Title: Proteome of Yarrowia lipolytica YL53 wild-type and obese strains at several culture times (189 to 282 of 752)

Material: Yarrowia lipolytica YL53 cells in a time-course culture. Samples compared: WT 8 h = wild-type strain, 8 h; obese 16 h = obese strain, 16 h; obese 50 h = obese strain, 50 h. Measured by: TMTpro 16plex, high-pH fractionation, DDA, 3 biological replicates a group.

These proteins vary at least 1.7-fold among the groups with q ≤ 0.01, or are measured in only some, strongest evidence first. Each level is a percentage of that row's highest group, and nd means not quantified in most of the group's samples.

YALI_CBS10739_D011350.1 (Note:Similar to fahA Fumarylacetoacetase fahA (Aspergillus fumigatus (strain ATCC MYA-4609 / CBS 101355 / FGSC A1100 / Af293))): WT 8 h = 100, obese 16 h = 39, obese 50 h = 51; YALI_CBS10739_E017430.1 (Note:Similar to VPH1 V-type proton ATPase subunit a, vacuolar isoform (Saccharomyces cerevisiae (strain ATCC 204508 / S288c))): WT 8 h = 45, obese 16 h = 50, obese 50 h = 100; YALI_CBS10739_B005830.1 (Note:Similar to PcEST Lovastatin esterase (Penicillium rubens (strain ATCC 28089 / DSM 1075 / NRRL 1951 / Wisconsin 54-1255))): WT 8 h = 44, obese 16 h = 52, obese 50 h = 100; YALI_CBS10739_C008630.1 (Note:Similar to TSA1B Peroxiredoxin TSA1-B (Candida albicans (strain SC5314 / ATCC MYA-2876))): WT 8 h = 46, obese 16 h = 51, obese 50 h = 100; YALI_CBS10739_A002800.1 (Note:Protein of unknown function): WT 8 h = 100, obese 16 h = 35, obese 50 h = 22; YALI_CBS10739_E014220.1 (Note:Similar to RSM10 Small ribosomal subunit protein uS10m (Candida glabrata (strain ATCC 2001 / BCRC 20586 / JCM 3761 / NBRC 0622 / NRRL Y-65 / CBS 138))): WT 8 h = 100, obese 16 h = 63, obese 50 h = 40; BNA1 (Note:Similar to BNA1 3-hydroxyanthranilate 3,4-dioxygenase (Yarrowia lipolytica (strain CLIB 122 / E 150))): WT 8 h = 100, obese 16 h = 69, obese 50 h = 43; YALI_CBS10739_A003090.1 (Note:Similar to RPL35 Large ribosomal subunit protein uL29 (Candida albicans (strain SC5314 / ATCC MYA-2876))): WT 8 h = 100, obese 16 h = 73, obese 50 h = 41; YALI_CBS10739_E010750.1 (Note:Similar to YDR338C Uncharacterized transporter YDR338C (Saccharomyces cerevisiae (strain ATCC 204508 / S288c))): WT 8 h = 44, obese 16 h = 80, obese 50 h = 100.
YALI_CBS10739_D006530.1 (Note:Similar to KYE1 Enoate reductase 1 (Kluyveromyces lactis (strain ATCC 8585 / CBS 2359 / DSM 70799 / NBRC 1267 / NRRL Y-1140 / WM37))): WT 8 h = 100, obese 16 h = 57, obese 50 h = 45; YALI_CBS10739_E006020.1 (Note:Protein of unknown function): WT 8 h = 100, obese 16 h = 78, obese 50 h = 41; YALI_CBS10739_E000320.1 (Note:Similar to RPL14B Large ribosomal subunit protein eL14B (Saccharomyces cerevisiae (strain ATCC 204508 / S288c))): WT 8 h = 100, obese 16 h = 76, obese 50 h = 46; YALI_CBS10739_D003570.1 (Note:Similar to Bckdha 2-oxoisovalerate dehydrogenase subunit alpha, mitochondrial (Mus musculus)): WT 8 h = 100, obese 16 h = 45, obese 50 h = 44; YALI_CBS10739_D003290.1 (Note:Similar to CPY1 Carboxypeptidase Y (Candida albicans)): WT 8 h = 55, obese 16 h = 37, obese 50 h = 100; YALI_CBS10739_B005420.1 (Note:Similar to tim10 Mitochondrial import inner membrane translocase subunit tim10 (Schizosaccharomyces pombe (strain 972 / ATCC 24843))): WT 8 h = 100, obese 16 h = 86, obese 50 h = 40; YALI_CBS10739_E017720.1 (Note:Similar to cdc22 Ribonucleoside-diphosphate reductase large chain (Schizosaccharomyces pombe (strain 972 / ATCC 24843))): WT 8 h = 100, obese 16 h = 85, obese 50 h = 44; YALI_CBS10739_C004710.1 (Note:Similar to ARB_02390 Probable glutamate carboxypeptidase ARB_02390 (Arthroderma benhamiae (strain ATCC MYA-4681 / CBS 112371))): WT 8 h = 47, obese 16 h = 54, obese 50 h = 100; YALI_CBS10739_E011350.1 (Note:Similar to RPL6 Large ribosomal subunit protein eL6 (Candida albicans (strain SC5314 / ATCC MYA-2876))): WT 8 h = 94, obese 16 h = 100, obese 50 h = 43.
YALI_CBS10739_C004610.1 (Note:Similar to RPS10 Small ribosomal subunit protein eS10 (Candida albicans (strain SC5314 / ATCC MYA-2876))): WT 8 h = 100, obese 16 h = 74, obese 50 h = 40; YALI_CBS10739_E014200.1 (Note:Similar to JLP1 Alpha-ketoglutarate-dependent sulfonate dioxygenase (Saccharomyces cerevisiae (strain ATCC 204508 / S288c))): WT 8 h = 100, obese 16 h = 48, obese 50 h = 46; YALI_CBS10739_E000200.1 (Note:Protein of unknown function): WT 8 h = 100, obese 16 h = 58, obese 50 h = 44; YALI_CBS10739_B004650.1 (Note:Similar to PST3 NAD(P)H quinone oxidoreductase PST3 (Candida albicans (strain SC5314 / ATCC MYA-2876))): WT 8 h = 45, obese 16 h = 52, obese 50 h = 100; YALI_CBS10739_F002870.1 (Note:Similar to ARE2 Sterol O-acyltransferase 2 (Candida albicans)): WT 8 h = 45, obese 16 h = 62, obese 50 h = 100; YALI_CBS10739_F003680.1 (Note:Similar to rps-5 Small ribosomal subunit protein uS7 (Neurospora crassa (strain ATCC 24698 / 74-OR23-1A / CBS 708.71 / DSM 1257 / FGSC 987))): WT 8 h = 100, obese 16 h = 82, obese 50 h = 43; YALI_CBS10739_E009550.1 (Note:Protein of unknown function): WT 8 h = 100, obese 16 h = 85, obese 50 h = 37; YALI_CBS10739_C011570.1 (Note:Protein of unknown function): WT 8 h = 100, obese 16 h = 82, obese 50 h = 39; YALI_CBS10739_D001930.1 (Note:Similar to GAS5 1,3-beta-glucanosyltransferase GAS5 (Saccharomyces cerevisiae (strain ATCC 204508 / S288c))): WT 8 h = 67, obese 16 h = 100, obese 50 h = 36.
YALI_CBS10739_D006130.1 (Note:Similar to YDR109C D-ribulokinase YDR109C (Saccharomyces cerevisiae (strain ATCC 204508 / S288c))): WT 8 h = 45, obese 16 h = 58, obese 50 h = 100; YALI_CBS10739_C007030.1 (Note:Similar to RpL38 Large ribosomal subunit protein eL38 (Timarcha balearica)): WT 8 h = 75, obese 16 h = 100, obese 50 h = 39; YALI_CBS10739_D004070.1 (Note:Similar to SPAC15E1.02c UPF0591 membrane protein C15E1.02c (Schizosaccharomyces pombe (strain 972 / ATCC 24843))): WT 8 h = 36, obese 16 h = 61, obese 50 h = 100; YALI_CBS10739_F008190.1 (Note:Protein of unknown function): WT 8 h = 45, obese 16 h = 53, obese 50 h = 100; YALI_CBS10739_C001080.1 (Note:Protein of unknown function): WT 8 h = 100, obese 16 h = 70, obese 50 h = 36; YALI_CBS10739_E015010.1 (Note:Similar to GRP2 Putative NADPH-dependent methylglyoxal reductase GRP2 (Candida albicans (strain SC5314 / ATCC MYA-2876))): WT 8 h = 47, obese 16 h = 44, obese 50 h = 100; YALI_CBS10739_C004160.1 (Note:Similar to VTC2 Vacuolar transporter chaperone complex subunit 2 (Saccharomyces cerevisiae (strain ATCC 204508 / S288c))): WT 8 h = 45, obese 16 h = 57, obese 50 h = 100; YALI_CBS10739_E004670.1 (Note:Protein of unknown function): WT 8 h = 100, obese 16 h = 40, obese 50 h = 24; YALI_CBS10739_F006900.1 (Note:Similar to CPS1 Carboxypeptidase S (Saccharomyces cerevisiae (strain ATCC 204508 / S288c))): WT 8 h = 45, obese 16 h = 53, obese 50 h = 100.
YALI_CBS10739_D002850.1 (Note:Similar to GRP2 Putative NADPH-dependent methylglyoxal reductase GRP2 (Candida albicans (strain SC5314 / ATCC MYA-2876))): WT 8 h = 100, obese 16 h = 52, obese 50 h = 46; YALI_CBS10739_F010000.1 (Note:Similar to mpo1 2-hydroxy-palmitic acid dioxygenase mpo1 (Schizosaccharomyces pombe (strain 972 / ATCC 24843))): WT 8 h = 44, obese 16 h = 60, obese 50 h = 100; YALI_CBS10739_E008390.1 (Note:Similar to YML6 Large ribosomal subunit protein uL4m (Saccharomyces cerevisiae (strain ATCC 204508 / S288c))): WT 8 h = 100, obese 16 h = 71, obese 50 h = 46; YALI_CBS10739_E005980.1 (Note:Similar to orf2 Cytochrome P450 monooxygenase orf2 (Aspergillus niger (strain ATCC MYA-4892 / CBS 513.88 / FGSC A1513))): WT 8 h = 38, obese 16 h = 36, obese 50 h = 100; YALI_CBS10739_B005170.1 (Note:Similar to mrpl32 Large ribosomal subunit protein bL32m (Neurospora crassa (strain ATCC 24698 / 74-OR23-1A / CBS 708.71 / DSM 1257 / FGSC 987))): WT 8 h = 100, obese 16 h = 69, obese 50 h = 44; YALI_CBS10739_F005230.2 (Note:Similar to YNL194C Uncharacterized plasma membrane protein YNL194C (Saccharomyces cerevisiae (strain ATCC 204508 / S288c))): WT 8 h = 46, obese 16 h = 57, obese 50 h = 100; YALI_CBS10739_D002910.1 (Note:Protein of unknown function): WT 8 h = 100, obese 16 h = 54, obese 50 h = 45; YALI_CBS10739_E008220.1 (Note:Similar to MIP11 MST50-interacting protein 11 (Pyricularia oryzae (strain 70-15 / ATCC MYA-4617 / FGSC 8958))): WT 8 h = 100, obese 16 h = 74, obese 50 h = 42; YALI_CBS10739_F004680.1 (Note:Protein of unknown function): WT 8 h = 46, obese 16 h = 78, obese 50 h = 100.
DED1 (Note:Similar to DED1 ATP-dependent RNA helicase DED1 (Yarrowia lipolytica (strain CLIB 122 / E 150))): WT 8 h = 100, obese 16 h = 93, obese 50 h = 46; YALI_CBS10739_E015310.1 (Note:Protein of unknown function): WT 8 h = 44, obese 16 h = 66, obese 50 h = 100; AAC3 (Note:Similar to MYCTH_2316753 ADP/ATP translocase (Thermothelomyces thermophilus (strain ATCC 42464 / BCRC 31852 / DSM 1799))): WT 8 h = 38, obese 16 h = 35, obese 50 h = 100; MBF1 (Note:Similar to MBF1 Putative multi-protein-binding factor 1 (Yarrowia lipolytica (strain CLIB 122 / E 150))): WT 8 h = 100, obese 16 h = 69, obese 50 h = 39; YALI_CBS10739_E005580.1 (Note:Similar to YFR006W Uncharacterized peptidase YFR006W (Saccharomyces cerevisiae (strain ATCC 204508 / S288c))): WT 8 h = 100, obese 16 h = 54, obese 50 h = 47; YALI_CBS10739_F000820.1 (Note:Similar to SKT5 Chitin synthase regulator SKT5 (Saccharomyces cerevisiae (strain ATCC 204508 / S288c))): WT 8 h = 100, obese 16 h = 78, obese 50 h = 39; YALI_CBS10739_E014640.1 (Note:Similar to SRP14 Signal recognition particle subunit SRP14 (Saccharomyces cerevisiae (strain ATCC 204508 / S288c))): WT 8 h = 100, obese 16 h = 78, obese 50 h = 46; YALI_CBS10739_B003550.1 (Note:Similar to MRPL28 Large ribosomal subunit protein mL40 (Saccharomyces cerevisiae (strain ATCC 204508 / S288c))): WT 8 h = 100, obese 16 h = 78, obese 50 h = 47; YALI_CBS10739_F006090.1 (Note:Similar to RPS17B Small ribosomal subunit protein eS17 (Candida albicans (strain SC5314 / ATCC MYA-2876))): WT 8 h = 100, obese 16 h = 93, obese 50 h = 42.
LIPY8 (Note:Similar to mdlA Secreted mono- and diacylglycerol lipase A (Penicillium camembertii)): WT 8 h = 100, obese 16 h = 52, obese 50 h = 43; YALI_CBS10739_C004390.1 (Note:Similar to VTC4 Vacuolar transporter chaperone complex subunit 4 (Saccharomyces cerevisiae (strain ATCC 204508 / S288c))): WT 8 h = 43, obese 16 h = 49, obese 50 h = 100; YALI_CBS10739_B002560.1 (Note:Similar to gar1 D-galacturonate reductase (Hypocrea jecorina)): WT 8 h = 100, obese 16 h = 51, obese 50 h = 43; YALI_CBS10739_E009470.1 (Note:Similar to MCI4 NADH dehydrogenase [ubiquinone] 1 alpha subcomplex subunit MCI4 (Candida albicans (strain SC5314 / ATCC MYA-2876))): WT 8 h = 100, obese 16 h = 66, obese 50 h = 45; YALI_CBS10739_E016890.1 (Note:Similar to fabG 3-oxoacyl-[acyl-carrier-protein] reductase FabG (Chlamydia trachomatis serovar D (strain ATCC VR-885 / DSM 19411 / UW-3/Cx))): WT 8 h = 39, obese 16 h = 46, obese 50 h = 100; YALI_CBS10739_F008060.1 (Note:Protein of unknown function): WT 8 h = 100, obese 16 h = 71, obese 50 h = 43; YALI_CBS10739_E003310.1 (Note:Similar to ATH1 Periplasmic/secreted acid trehalase ATH1 (Candida glabrata)): WT 8 h = 45, obese 16 h = 55, obese 50 h = 100; YALI_CBS10739_F002490.1 (Note:Similar to RPS15 Small ribosomal subunit protein uS19 (Candida albicans (strain SC5314 / ATCC MYA-2876))): WT 8 h = 100, obese 16 h = 82, obese 50 h = 46; RPS6 (Note:Similar to RPS6 Small ribosomal subunit protein eS6 (Yarrowia lipolytica (strain CLIB 122 / E 150))): WT 8 h = 100, obese 16 h = 73, obese 50 h = 46.
YALI_CBS10739_F007760.1 (Note:Protein of unknown function): WT 8 h = 39, obese 16 h = 92, obese 50 h = 100; YALI_CBS10739_E014970.1 (Note:Similar to SMC2 Structural maintenance of chromosomes protein 2 (Saccharomyces cerevisiae (strain ATCC 204508 / S288c))): WT 8 h = 100, obese 16 h = 80, obese 50 h = 28; YALI_CBS10739_D010180.1 (Note:Protein of unknown function): WT 8 h = 100, obese 16 h = 61, obese 50 h = 43; YALI_CBS10739_E013480.1 (Note:Similar to TIF11 Eukaryotic translation initiation factor 1A (Saccharomyces cerevisiae (strain ATCC 204508 / S288c))): WT 8 h = 100, obese 16 h = 86, obese 50 h = 48; YALI_CBS10739_E010080.1 (Note:Similar to RPL31 Large ribosomal subunit protein eL31 (Eremothecium gossypii (strain ATCC 10895 / CBS 109.51 / FGSC 9923 / NRRL Y-1056))): WT 8 h = 100, obese 16 h = 75, obese 50 h = 46; YALI_CBS10739_C004030.1 (Note:Protein of unknown function): WT 8 h = 100, obese 16 h = 87, obese 50 h = 45; YALI_CBS10739_E003090.1 (Note:Similar to aspC Probable aspartate/prephenate aminotransferase (Aquifex aeolicus (strain VF5))): WT 8 h = 45, obese 16 h = 51, obese 50 h = 100; YALI_CBS10739_A002110.1 (Note:Similar to YALI0A06787g Very-long-chain 3-oxoacyl-CoA reductase (Yarrowia lipolytica (strain CLIB 122 / E 150))): WT 8 h = 46, obese 16 h = 78, obese 50 h = 100; HCR1 (Note:Similar to HCR1 Eukaryotic translation initiation factor 3 subunit J (Yarrowia lipolytica (strain CLIB 122 / E 150))): WT 8 h = 100, obese 16 h = 78, obese 50 h = 43.
YALI_CBS10739_C002080.1 (Note:Protein of unknown function): WT 8 h = 44, obese 16 h = 66, obese 50 h = 100; YALI_CBS10739_A001990.1 (Note:Protein of unknown function): WT 8 h = 100, obese 16 h = 63, obese 50 h = 43; YALI_CBS10739_C004720.1 (Note:Similar to TMBIM4 Protein lifeguard 4 (Homo sapiens)): WT 8 h = 43, obese 16 h = 48, obese 50 h = 100; YALI_CBS10739_F003620.1 (Note:Similar to GAD1 Glutamate decarboxylase (Saccharomyces cerevisiae (strain ATCC 204508 / S288c))): WT 8 h = 47, obese 16 h = 48, obese 50 h = 100; CWP1 (Note:Protein of unknown function): WT 8 h = 76, obese 16 h = 100, obese 50 h = 38; YALI_CBS10739_E001040.1 (Note:Similar to DSK2 Ubiquitin domain-containing protein DSK2 (Saccharomyces cerevisiae (strain ATCC 204508 / S288c))): WT 8 h = 100, obese 16 h = 54, obese 50 h = 37; YALI_CBS10739_A000390.1 (Note:Similar to ZRT3 Zinc-regulated transporter 3 (Saccharomyces cerevisiae (strain ATCC 204508 / S288c))): WT 8 h = 45, obese 16 h = 54, obese 50 h = 100; YALI_CBS10739_C011170.1 (Note:Similar to RPL28 Large ribosomal subunit protein uL15 (Saccharomyces cerevisiae (strain ATCC 204508 / S288c))): WT 8 h = 100, obese 16 h = 100, obese 50 h = 46; YALI_CBS10739_B004040.1 (Note:Similar to DDB_G0274527 Zinc-regulated GTPase metalloprotein activator 1 (Dictyostelium discoideum)): WT 8 h = 45, obese 16 h = 95, obese 50 h = 100.
NDH2 (Note:Similar to NDH2 External alternative NADH-ubiquinone oxidoreductase, mitochondrial (Yarrowia lipolytica (strain CLIB 122 / E 150))): WT 8 h = 48, obese 16 h = 60, obese 50 h = 100; YALI_CBS10739_C011240.1 (Note:Similar to YBR241C Probable metabolite transport protein YBR241C (Saccharomyces cerevisiae (strain ATCC 204508 / S288c))): WT 8 h = 38, obese 16 h = 69, obese 50 h = 100; RPL17 (Note:Similar to RPL17 Large ribosomal subunit protein uL22 (Yarrowia lipolytica (strain CLIB 122 / E 150))): WT 8 h = 100, obese 16 h = 94, obese 50 h = 48; YALI_CBS10739_D000750.1 (Note:Similar to MRPS5 Small ribosomal subunit protein uS5m (Saccharomyces cerevisiae (strain ATCC 204508 / S288c))): WT 8 h = 100, obese 16 h = 65, obese 50 h = 46; YALI_CBS10739_E014710.1 (Note:Protein of unknown function): WT 8 h = 43, obese 16 h = 44, obese 50 h = 100; YALI_CBS10739_F001940.1 (Note:Similar to SPAC922.07c Putative aldehyde dehydrogenase-like protein C922.07c (Schizosaccharomyces pombe (strain 972 / ATCC 24843))): WT 8 h = 100, obese 16 h = 51, obese 50 h = 49; YALI_CBS10739_F003970.1 (Note:Similar to swoH Nucleoside diphosphate kinase (Emericella nidulans (strain FGSC A4 / ATCC 38163 / CBS 112.46 / NRRL 194 / M139))): WT 8 h = 100, obese 16 h = 62, obese 50 h = 47; YALI_CBS10739_A004110.1 (Note:Similar to CUB1 Cu(2+) suppressing and bleomycin sensitive protein 1 (Saccharomyces cerevisiae (strain ATCC 204508 / S288c))): WT 8 h = 46, obese 16 h = 66, obese 50 h = 100; YALI_CBS10739_A005830.1 (Note:Similar to CPY1 Carboxypeptidase Y (Candida albicans)): WT 8 h = 44, obese 16 h = 57, obese 50 h = 100.
YALI_CBS10739_E012400.1 (Note:Protein of unknown function): WT 8 h = 48, obese 16 h = 41, obese 50 h = 100; YALI_CBS10739_F003560.1 (Note:Similar to SPBC1778.03c NAD-capped RNA hydrolase (Schizosaccharomyces pombe (strain 972 / ATCC 24843))): WT 8 h = 100, obese 16 h = 59, obese 50 h = 39; YALI_CBS10739_E008330.1 (Note:Similar to spe2 S-adenosylmethionine decarboxylase proenzyme (Schizosaccharomyces pombe (strain 972 / ATCC 24843))): WT 8 h = 100, obese 16 h = 52, obese 50 h = 41; YALI_CBS10739_D009560.1: WT 8 h = 100, obese 16 h = 58, obese 50 h = 44.